**Protein levels across multiplexed CRISPRi knockdown strains of isoprenol-producing Pseudomonas putida KT2440 (rows 1–103 of 826)**

Pseudomonas putida KT2440 engineered to make isoprenol, a precursor of a sustainable aviation fuel blendstock, was given guide RNA arrays for CRISPR interference, which represses transcription of the targeted genes without cutting DNA. Each strain silences one to four native genes, named here by their KT2440 locus tags, in combinations chosen by a machine-learning recommendation tool to raise isoprenol titer. The strains are compared with a control strain grown alongside them, and whole-cell proteomes were measured.

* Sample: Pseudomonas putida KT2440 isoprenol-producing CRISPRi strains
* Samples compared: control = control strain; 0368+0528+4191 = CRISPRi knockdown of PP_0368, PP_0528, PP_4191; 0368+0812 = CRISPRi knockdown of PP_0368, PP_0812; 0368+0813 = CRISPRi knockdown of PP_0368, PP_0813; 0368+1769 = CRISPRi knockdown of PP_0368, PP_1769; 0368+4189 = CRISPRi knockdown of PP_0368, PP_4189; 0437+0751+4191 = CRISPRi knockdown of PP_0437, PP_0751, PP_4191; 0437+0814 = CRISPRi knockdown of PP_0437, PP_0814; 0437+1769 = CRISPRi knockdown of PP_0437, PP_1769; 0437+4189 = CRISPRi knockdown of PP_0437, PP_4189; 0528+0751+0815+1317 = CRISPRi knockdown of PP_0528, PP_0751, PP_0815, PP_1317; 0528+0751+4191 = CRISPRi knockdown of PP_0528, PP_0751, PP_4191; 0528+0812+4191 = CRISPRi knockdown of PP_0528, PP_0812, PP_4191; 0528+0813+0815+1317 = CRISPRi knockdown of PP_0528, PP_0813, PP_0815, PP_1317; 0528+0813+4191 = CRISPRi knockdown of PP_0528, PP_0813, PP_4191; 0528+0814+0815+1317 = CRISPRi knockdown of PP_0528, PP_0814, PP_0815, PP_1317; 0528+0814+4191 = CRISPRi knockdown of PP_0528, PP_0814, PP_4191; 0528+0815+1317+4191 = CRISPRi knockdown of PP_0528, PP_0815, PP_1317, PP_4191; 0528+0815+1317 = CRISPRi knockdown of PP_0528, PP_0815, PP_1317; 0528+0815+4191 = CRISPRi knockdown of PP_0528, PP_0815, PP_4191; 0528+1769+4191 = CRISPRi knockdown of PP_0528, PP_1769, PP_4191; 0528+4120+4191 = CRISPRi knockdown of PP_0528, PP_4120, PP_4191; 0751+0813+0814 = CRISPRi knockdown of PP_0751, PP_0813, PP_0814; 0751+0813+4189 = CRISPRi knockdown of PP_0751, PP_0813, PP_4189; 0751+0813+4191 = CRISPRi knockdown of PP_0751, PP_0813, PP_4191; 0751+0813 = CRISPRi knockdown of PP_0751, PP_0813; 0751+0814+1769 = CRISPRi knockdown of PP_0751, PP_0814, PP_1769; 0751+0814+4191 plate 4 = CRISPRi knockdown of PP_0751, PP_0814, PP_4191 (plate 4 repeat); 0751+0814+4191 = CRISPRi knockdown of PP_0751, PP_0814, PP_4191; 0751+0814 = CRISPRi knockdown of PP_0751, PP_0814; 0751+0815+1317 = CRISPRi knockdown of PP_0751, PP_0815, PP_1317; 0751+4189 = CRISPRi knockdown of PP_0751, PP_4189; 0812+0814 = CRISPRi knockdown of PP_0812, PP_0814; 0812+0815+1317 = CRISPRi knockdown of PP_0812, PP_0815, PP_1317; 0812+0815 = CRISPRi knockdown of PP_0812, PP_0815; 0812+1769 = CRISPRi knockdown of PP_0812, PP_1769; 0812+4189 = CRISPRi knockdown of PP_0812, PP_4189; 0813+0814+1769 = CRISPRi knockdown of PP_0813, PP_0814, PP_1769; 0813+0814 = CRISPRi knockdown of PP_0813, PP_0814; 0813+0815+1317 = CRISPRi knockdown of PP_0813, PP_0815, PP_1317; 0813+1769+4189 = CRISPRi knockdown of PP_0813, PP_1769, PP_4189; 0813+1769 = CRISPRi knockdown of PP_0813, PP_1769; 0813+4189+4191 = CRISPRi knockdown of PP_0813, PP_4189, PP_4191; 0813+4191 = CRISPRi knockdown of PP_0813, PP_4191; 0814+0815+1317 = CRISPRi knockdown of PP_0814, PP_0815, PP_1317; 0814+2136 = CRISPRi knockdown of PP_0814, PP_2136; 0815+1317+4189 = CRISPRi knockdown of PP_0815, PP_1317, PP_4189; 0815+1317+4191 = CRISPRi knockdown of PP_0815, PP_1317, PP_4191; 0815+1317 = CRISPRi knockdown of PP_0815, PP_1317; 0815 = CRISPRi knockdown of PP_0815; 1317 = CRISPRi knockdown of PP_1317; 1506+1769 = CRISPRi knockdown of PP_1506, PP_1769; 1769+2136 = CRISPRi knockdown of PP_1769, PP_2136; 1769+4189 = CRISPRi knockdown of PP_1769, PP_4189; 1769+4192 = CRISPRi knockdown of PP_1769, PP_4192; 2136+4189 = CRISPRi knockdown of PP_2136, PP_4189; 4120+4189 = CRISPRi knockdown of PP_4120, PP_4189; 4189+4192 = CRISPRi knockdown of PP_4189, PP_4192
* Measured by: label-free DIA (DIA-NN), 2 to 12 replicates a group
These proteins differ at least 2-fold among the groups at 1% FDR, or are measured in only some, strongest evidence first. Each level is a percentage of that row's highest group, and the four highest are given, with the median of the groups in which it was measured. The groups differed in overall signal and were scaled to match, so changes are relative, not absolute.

| symbol | protein | levels |
| --- | --- | --- |
| pedE | Quinoprotein alcohol dehydrogenase PedE | 0815+1317+4191 (100), 0528+1769+4191 (70), 1769+4189 (59), 0528+0815+1317 (58), median of 52 (10) |
| fpvA | Outer membrane ferripyoverdine receptor | 0528+4120+4191 (100), 0813+0814+1769 (95), 0813+4189+4191 (92), 0528+0814+0815+1317 (80), median of 39 (21) |
| fadB | Fatty acid oxidation complex subunit alpha | 0368+4189 (100), 0368+0812 (99), 0368+0528+4191 (86), 0368+0813 (80), median of 57 (31) |
| PP_2006 | Protein OrfX2/OrfX3/P47 domain-containing protein | 0528+0813+0815+1317 (100), 0528+1769+4191 (98), 0815+1317 (97), 0528+0815+1317 (91), median of 54 (10) |
| PP_3775 | Sarcosine oxidase, putative | 0815+1317 (100), 0528+0815+1317 (90), 0815 (76), 0528+0813+0815+1317 (75), median of 58 (5) |
| PP_2680 | Aldehyde dehydrogenase family protein | 0815+1317+4191 (100), control (64), 0528+1769+4191 (64), 0528+0815+1317 (62), median of 58 (13) |
| mqo1 | Probable malate:quinone oxidoreductase 1 | 0528+0815+1317+4191 (100), 0368+4189 (98), 0812+0814 (96), 0368+1769 (94), median of 58 (70) |
| proC-1 | Pyrroline-5-carboxylate reductase | 0815+1317 (100), 0528+0815+1317 (96), 0815 (74), 0528+0814+0815+1317 (65), median of 58 (10) |
| PP_0368 | Acyl-CoA dehydrogenase, putative | 1769+2136 (100), 2136+4189 (79), 0814+2136 (66), 0751+4189 (30), median of 58 (21) |
| cyoA | Cytochrome o ubiquinol oxidase, subunit II | 0528+0751+4191 (100), 1769+4192 (99), 0437+1769 (93), 0751+0815+1317 (91), median of 55 (46) |
| aceA | Isocitrate lyase | 0815+1317+4191 (100), 0528+0813+0815+1317 (53), control (52), 1769+4189 (49), median of 58 (13) |
| ibpA | Heat-shock protein IbpA | 0813+0814+1769 (100), 0528+0815+4191 (92), 0528+0751+0815+1317 (91), 0528+4120+4191 (85), median of 58 (51) |
| petA | Ubiquinol-cytochrome c reductase iron-sulfur subunit | 0751+0813+0814 (100), 0751+0814 (78), 0813+0814+1769 (74), 0751+0814+1769 (72), median of 50 (50) |
| PP_2793 | Acyl-CoA dehydrogenase family protein | 0815+1317 (100), 0528+0813+0815+1317 (95), 0812+0815+1317 (83), 0528+0814+0815+1317 (76), median of 58 (37) |
| PP_3379 | Epimerase KguE, putative | 1769+2136 (100), 1506+1769 (77), control (64), 0813+1769+4189 (64), median of 58 (34) |
| PP_3783 | Syringomycin biosynthesis enzyme 2 | 0528+0815+1317 (100), 0437+0814 (82), 0812+0815 (58), 0815+1317 (46), median of 26 (12) |
| dapF-1 | Diaminopimelate epimerase | 0812+0815 (100), 0437+0814 (95), 0528+0815+1317 (83), 0815 (61), median of 36 (4) |
| PP_3784 | Conserved domain protein | 0528+0815+1317 (100), 0437+0814 (68), 0815+1317 (56), 0812+0815 (48), median of 29 (8) |
| phnX | Phosphonoacetaldehyde hydrolase | 0528+0751+0815+1317 (100), 0528+1769+4191 (98), 0528+0814+0815+1317 (90), 0528+0815+1317 (76), median of 58 (28) |
| pqqC | Pyrroloquinoline-quinone synthase | 0815+1317+4191 (100), control (77), 1317 (69), 1769+4189 (60), median of 58 (25) |
| PP_0154 | Acetyl-CoA hydrolase/transferase family protein | 0751+0814 (100), 2136+4189 (56), 0813+1769+4189 (48), 0751+4189 (41), median of 51 (14) |
| emrA | Multidrug efflux MFS membrane fusion protein | 0751+0813+0814 (100), 1769+2136 (90), 1506+1769 (72), 0437+1769 (66), median of 52 (7) |
| PP_3151 | Aldehyde dehydrogenase family protein | 4189+4192 (100), 0751+0814+4191 plate 4 (71), 0528+0814+4191 (61), 0751+0814+4191 (54), median of 35 (17) |
| metY | O-acetylhomoserine sulfhydrylase | 0528+1769+4191 (100), 0815+1317 (80), 0815 (75), 0528+0814+0815+1317 (74), median of 58 (28) |
| mmsB | 3-hydroxyisobutyrate dehydrogenase | 0751+0814+4191 plate 4 (100), 0813+1769 (76), 0813+0815+1317 (73), 0813+4189+4191 (71), median of 58 (31) |
| PP_4856 | Bacterioferritin, putative | 0815+1317+4191 (100), 0437+0751+4191 (97), 0751+0814+4191 (96), 0751+4189 (93), median of 57 (42) |
| valS | Valine--tRNA ligase | 0368+0813 (100), 1769+2136 (97), 0528+0815+1317+4191 (96), 0368+0812 (96), median of 58 (77) |
| PP_2059 | UPF0337 protein PP_2059 | 2136+4189 (100), 0751+4189 (94), 4189+4192 (93), 0437+0751+4191 (86), median of 58 (43) |
| PP_0913 | Imelysin-like domain-containing protein | 0528+4120+4191 (100), 0528+0814+0815+1317 (99), 0528+0815+4191 (95), 0813+0814+1769 (91), median of 58 (40) |
| acnA | Aconitate hydratase | 0815+1317 (100), 0528+0815+4191 (96), 0528+4120+4191 (94), 0528+0751+4191 (92), median of 58 (52) |
| dctA | C4-dicarboxylate transport protein | 0751+0814+4191 plate 4 (100), 0751+0814+4191 (80), 0528+0751+4191 (73), 0368+0528+4191 (63), median of 17 (51) |
| PP_2233 | Hydrolase, isochorismatase family | 0528+0814+4191 (100), 0751+0813+4191 (91), 0815+1317+4191 (87), 0751+0813+0814 (80), median of 58 (42) |
| PP_4377 | Flagellin FlaG, putative | 0751+4189 (100), 0813+1769+4189 (61), 1317 (59), 0437+1769 (58), median of 58 (14) |
| PP_3145 | DUF3313 domain-containing protein | 0528+0812+4191 (100), 0528+0814+4191 (97), 0815 (84), 0528+0751+4191 (83), median of 58 (45) |
| gcvP1 | Glycine dehydrogenase (decarboxylating) 1 | 0528+0815+1317+4191 (100), 1317 (96), 0815+1317+4191 (83), 0813+1769+4189 (81), median of 55 (36) |
| PP_1157 | Acetolactate synthase, catabolic, putative | 2136+4189 (100), 0437+4189 (89), 0751+4189 (88), 4189+4192 (84), median of 58 (24) |
| PP_4770 | DUF2076 domain-containing protein | 0437+4189 (100), 0751+4189 (89), 0437+0751+4191 (89), 0368+0528+4191 (88), median of 58 (51) |
| PP_3316 | Chaperone-associated ATPase, putative | 0813+0815+1317 (100), 0812+0815+1317 (94), 0528+0815+1317 (94), 0528+1769+4191 (78), median of 58 (35) |
| phnW | 2-aminoethylphosphonate--pyruvate transaminase | 0528+1769+4191 (100), 0528+0814+0815+1317 (86), 0812+0815+1317 (78), 0528+0813+0815+1317 (73), median of 56 (24) |
| mmsA-2 | Methylmalonate semialdehyde dehydrogenase | 0751+0814+4191 plate 4 (100), 0751+0814+4191 (81), 0813+1769 (63), 0368+1769 (58), median of 58 (33) |
| aspA | Aspartate ammonia-lyase | 0437+0814 (100), 0813+4189+4191 (83), 0815 (82), 0815+1317 (80), median of 51 (30) |
| PP_0766 | DUF1329 domain-containing protein | 0815 (100), 0528+0813+0815+1317 (88), 0528+0814+0815+1317 (87), 0813+4189+4191 (81), median of 58 (42) |
| cyoB | Cytochrome o ubiquinol oxidase, subunit I | 0813+1769+4189 (100), 1769+4189 (96), 0528+0815+1317+4191 (93), 1769+4192 (91), median of 56 (65) |
| PP_1502 | OmpA family protein | 4189+4192 (100), 0437+0751+4191 (82), 0751+0814+4191 plate 4 (81), 0751+0814+4191 (79), median of 58 (30) |
| PP_0570 | Extracellular protein, putative | 0815 (100), 0815+1317 (97), 0812+0815+1317 (86), 0528+1769+4191 (81), median of 57 (28) |
| deaD | ATP-dependent RNA helicase DeaD | 1769+4189 (100), 0751+0813+0814 (99), 1506+1769 (97), 0813+1769+4189 (93), median of 58 (55) |
| ndh | NADH dehydrogenase | 0813+4189+4191 (100), 0751+0814+4191 plate 4 (100), 0751+0814+4191 (83), 0814+0815+1317 (77), median of 56 (29) |
| PP_2794 | Oxidoreductase, short chain dehydrogenase/reductase family | 0528+0813+0815+1317 (100), 0815+1317 (92), 0528+0814+0815+1317 (80), 0815 (79), median of 58 (36) |
| kguK | 2-ketogluconate kinase | 1506+1769 (100), 1769+2136 (94), 0813+1769+4189 (90), control (86), median of 58 (42) |
| petC | Ubiquinol--cytochrome c reductase, cytochrome c1 | 0815 (100), 0813+0814 (99), 0751+0814+1769 (89), 0813+0814+1769 (84), median of 56 (56) |
| PP_4911 | ABC-type transport auxiliary lipoprotein component domain-containing protein | 4189+4192 (100), 0437+0751+4191 (92), 0751+4189 (89), 1317 (85), median of 57 (38) |
| ansB | Glutaminase-asparaginase | 0815 (100), 0815+1317 (78), 0528+0814+0815+1317 (58), 0814+0815+1317 (52), median of 58 (23) |
| pqqB | Coenzyme PQQ synthesis protein B | 0815+1317+4191 (100), control (89), 1769+4189 (76), 1317 (72), median of 55 (23) |
| kgdA | 2-oxoglutarate dehydrogenase, E1 component | 1769+2136 (100), 1506+1769 (96), 1317 (89), 0368+1769 (84), median of 58 (54) |
| PP_3126 | Polysaccharide export protein, putative | 0815+1317 (100), 0528+4120+4191 (87), 0528+0751+0815+1317 (81), 0528+0815+1317 (81), median of 54 (23) |
| phoQ | Histidine kinase | 0815+1317+4191 (100), 2136+4189 (92), 0368+0528+4191 (89), 0751+4189 (88), median of 57 (36) |
| acsA1 | Acetyl-coenzyme A synthetase 1 | 0815+1317+4191 (100), 1769+2136 (66), 0751+0813+4191 (60), control (58), median of 58 (39) |
| PP_4707 | OsmY-related protein | 1769+4189 (100), 4189+4192 (82), 0751+0814+4191 (74), 0815+1317+4191 (69), median of 58 (17) |
| PP_4448 | Helicase HerA central domain-containing protein | 0815 (100), 0528+1769+4191 (99), 0528+0815+1317 (96), 0437+0814 (94), median of 58 (51) |
| PP_4944 | Carbamoyltransferase, NodU family | 2136+4189 (100), 1769+2136 (90), 0813+0815+1317 (83), 0751+0813+4191 (78), median of 58 (47) |
| sucC | Succinate--CoA ligase [ADP-forming] subunit beta | 0751+0813+0814 (100), 1769+2136 (87), 0813+1769+4189 (87), 1506+1769 (85), median of 58 (51) |
| kgdB | Dihydrolipoyllysine-residue succinyltransferase component of 2-oxoglutarate dehydrogenase complex | 1506+1769 (100), 0368+1769 (99), control (98), 0813+1769+4189 (95), median of 58 (60) |
| oprH | Outer membrane protein H1 | 0751+0813+0814 (100), 0751+4189 (100), 0751+0813+4191 (99), 0751+0813+4189 (97), median of 58 (35) |
| PP_0168 | Surface adhesion protein, putative | 4189+4192 (100), 0751+0813+4191 (94), 0813+4191 (86), 0437+0814 (79), median of 58 (29) |
| PP_1399 | Heme utilization protein | 0751+0813+0814 (100), 1769+4189 (43), 1506+1769 (35), 0437+1769 (10), median of 7 (10) |
| kguD | 2-ketogluconate 6-phosphate reductase | 1506+1769 (100), 0813+1769+4189 (84), 0751+0813+0814 (81), 1769+4189 (79), median of 58 (43) |
| fliD | Flagellar hook-associated protein 2 | 0751+0814+4191 (100), 0437+1769 (95), 0368+1769 (93), 0368+4189 (88), median of 58 (56) |
| PP_1272 | Multidrug efflux MFS membrane fusion protein, putative | 0751+0813+0814 (100), 1769+4189 (43), 0813+0814+1769 (41), 1769+4192 (40), median of 49 (13) |
| gdhA | Glutamate dehydrogenase | 0751+0814 (100), 0368+0812 (98), 0368+0813 (94), 1769+4189 (86), median of 58 (49) |
| PP_1184 | Dienelactone hydrolase family protein | 0528+0813+0815+1317 (100), 0815+1317 (85), 0528+0815+1317 (85), 0812+0815+1317 (82), median of 58 (46) |
| PP_4488 | DUF2790 domain-containing protein | 0813+0814+1769 (100), 0437+0814 (99), 0751+0814 (96), 0813+0814 (95), median of 55 (48) |
| PP_4554 | Activator of Hsp90 ATPase homologue 1/2-like C-terminal domain-containing protein | 0813+0815+1317 (100), 0813+0814 (93), 0528+0815+4191 (90), 0812+0815+1317 (90), median of 57 (36) |
| PP_3130 | Uncharacterized protein | 0528+0751+4191 (100), 0528+1769+4191 (99), 0815+1317 (98), 0812+0815+1317 (91), median of 44 (18) |
| mmsA-1 | Methylmalonate-semialdehyde dehydrogenase | 0813+1769+4189 (100), 0813+0814+1769 (95), 1506+1769 (78), 0751+0813+0814 (73), median of 58 (31) |
| sucD | Succinyl-CoA ligase | 0751+0813+0814 (100), 0815+1317+4191 (95), 0813+1769+4189 (95), 1769+2136 (94), median of 58 (51) |
| PP_2791 | Aminoglycoside phosphotransferase | 0815+1317 (100), 0528+1769+4191 (97), 0528+0814+0815+1317 (97), 0437+0814 (85), median of 58 (43) |
| nuoC | NADH-quinone oxidoreductase subunit C/D | 0751+0813+0814 (100), 0751+4189 (97), 0751+0813+4189 (90), 0528+0815+1317+4191 (88), median of 58 (73) |
| katG | Catalase-peroxidase | 0815+1317 (100), 0528+1769+4191 (98), 0815 (97), 0528+4120+4191 (86), median of 58 (54) |
| PP_1389 | Oxaloacetate decarboxylase | 0815+1317 (100), 0815 (90), 0528+0813+0815+1317 (72), 0437+1769 (69), median of 58 (17) |
| dadA2 | D-amino acid dehydrogenase 2 | 0813+1769 (100), 0813+1769+4189 (96), control (93), 0528+4120+4191 (83), median of 46 (17) |
| PP_0318 | DUF904 domain-containing protein | 0751+0813+0814 (100), 0751+0813+4189 (86), 2136+4189 (83), 1769+4189 (76), median of 56 (35) |
| PP_4555 | YCII-related domain-containing protein | 0528+0815+4191 (100), 0812+0815+1317 (87), 0751+0813 (84), 0813+4189+4191 (77), median of 57 (42) |
| PP_0799 | Porin, putative | 0751+0813+0814 (100), 0813+1769+4189 (68), 0813+0814+1769 (65), 1769+4189 (60), median of 58 (27) |
| PP_3431 | ThiJ/PfpI family protein | 0528+0813+0815+1317 (100), 0815+1317 (94), 0528+0812+4191 (88), 0813+4189+4191 (87), median of 58 (42) |
| mqo2 | Probable malate:quinone oxidoreductase 2 | 0437+0814 (100), 0528+0812+4191 (97), 0437+4189 (95), 0751+0814+4191 (93), median of 58 (47) |
| PP_0765 | Adhesin | 0815+1317 (100), 0814+0815+1317 (81), 0437+0814 (79), 0815 (63), median of 56 (22) |
| PP_4738 | Uncharacterized protein | 0815+1317+4191 (100), 0368+0528+4191 (93), 0751+0813+4191 (72), 0528+0814+4191 (71), median of 58 (36) |
| lpdG | Dihydrolipoyl dehydrogenase | 1506+1769 (100), 0812+0815 (90), 0813+1769+4189 (89), 0437+1769 (83), median of 58 (56) |
| PP_1503 | DUF4398 domain-containing protein | 0815+1317+4191 (100), 0751+0813+4191 (100), 0437+0751+4191 (95), 4189+4192 (93), median of 53 (42) |
| nuoF | NADH dehydrogenase I, F subunit | 1317 (100), 1769+2136 (89), 0751+0814+1769 (87), 0528+0815+1317+4191 (85), median of 58 (67) |
| metK | S-adenosylmethionine synthase | 0528+0815+1317 (100), 0437+0814 (76), 0815+1317 (68), 0812+0815 (64), median of 58 (25) |
| PP_0584 | Methyl-accepting chemotaxis transducer | 0815+1317+4191 (100), 1769+2136 (94), 0368+1769 (90), 0814+2136 (85), median of 58 (60) |
| phoP | Transcriptional regulatory protein PhoP | 2136+4189 (100), 4120+4189 (90), 0751+4189 (90), 0368+4189 (87), median of 58 (43) |
| arcA | Arginine deiminase | 0815+1317 (100), 0528+0813+0815+1317 (86), 0815 (78), 0528+1769+4191 (74), median of 58 (42) |
| PP_2942 | Response regulator | 0528+4120+4191 (100), 0813+4189+4191 (99), 0528+1769+4191 (96), 0528+0813+0815+1317 (89), median of 52 (18) |
| lipA | Lipoyl synthase | 0528+0815+1317+4191 (100), control (99), 1506+1769 (92), 0368+1769 (88), median of 53 (38) |
| gap-1 | Glyceraldehyde-3-phosphate dehydrogenase | 1769+2136 (100), 0813+1769+4189 (88), 1506+1769 (86), 1769+4189 (78), median of 58 (60) |
| accC-2 | Acetyl-CoA carboxylase, biotin carboxylase | 0751+0814 (100), 0751+4189 (97), 0813+1769+4189 (90), 0751+0813+4189 (74), median of 58 (33) |
| cspD | Cold-shock protein CspD | 0815 (100), 0368+0812 (89), 0815+1317 (87), 0814+2136 (86), median of 58 (47) |
| tolC | Agglutination protein | 0815 (100), 0815+1317 (95), 0437+0814 (90), 4189+4192 (77), median of 58 (46) |
| fadA | 3-ketoacyl-CoA thiolase | 0368+0812 (100), 0368+4189 (93), 0368+0813 (85), 0368+0528+4191 (62), median of 55 (34) |
| davD | Glutarate-semialdehyde dehydrogenase | 4189+4192 (100), 0751+0814+1769 (84), 1769+4189 (82), 0751+0813+4191 (80), median of 58 (45) |
| PP_1893 | Acyl-CoA dehydrogenase, putative | 0815 (100), 0815+1317 (75), 0528+0813+0815+1317 (51), 0437+0814 (50), median of 58 (26) |

Enzymes for oxidizing alcohols, the PQQ-dependent alcohol dehydrogenase PedE with the PQQ synthase PqqC and an aldehyde dehydrogenase, peak together in one triple-knockdown strain, alongside isocitrate lyase of the glyoxylate shunt. This fits the host's known ability to degrade isoprenol. The ferripyoverdine receptor FpvA and a siderophore biosynthesis protein peak together in a different triple-knockdown strain, 0528+4120+4191, which suggests an iron-limitation response there.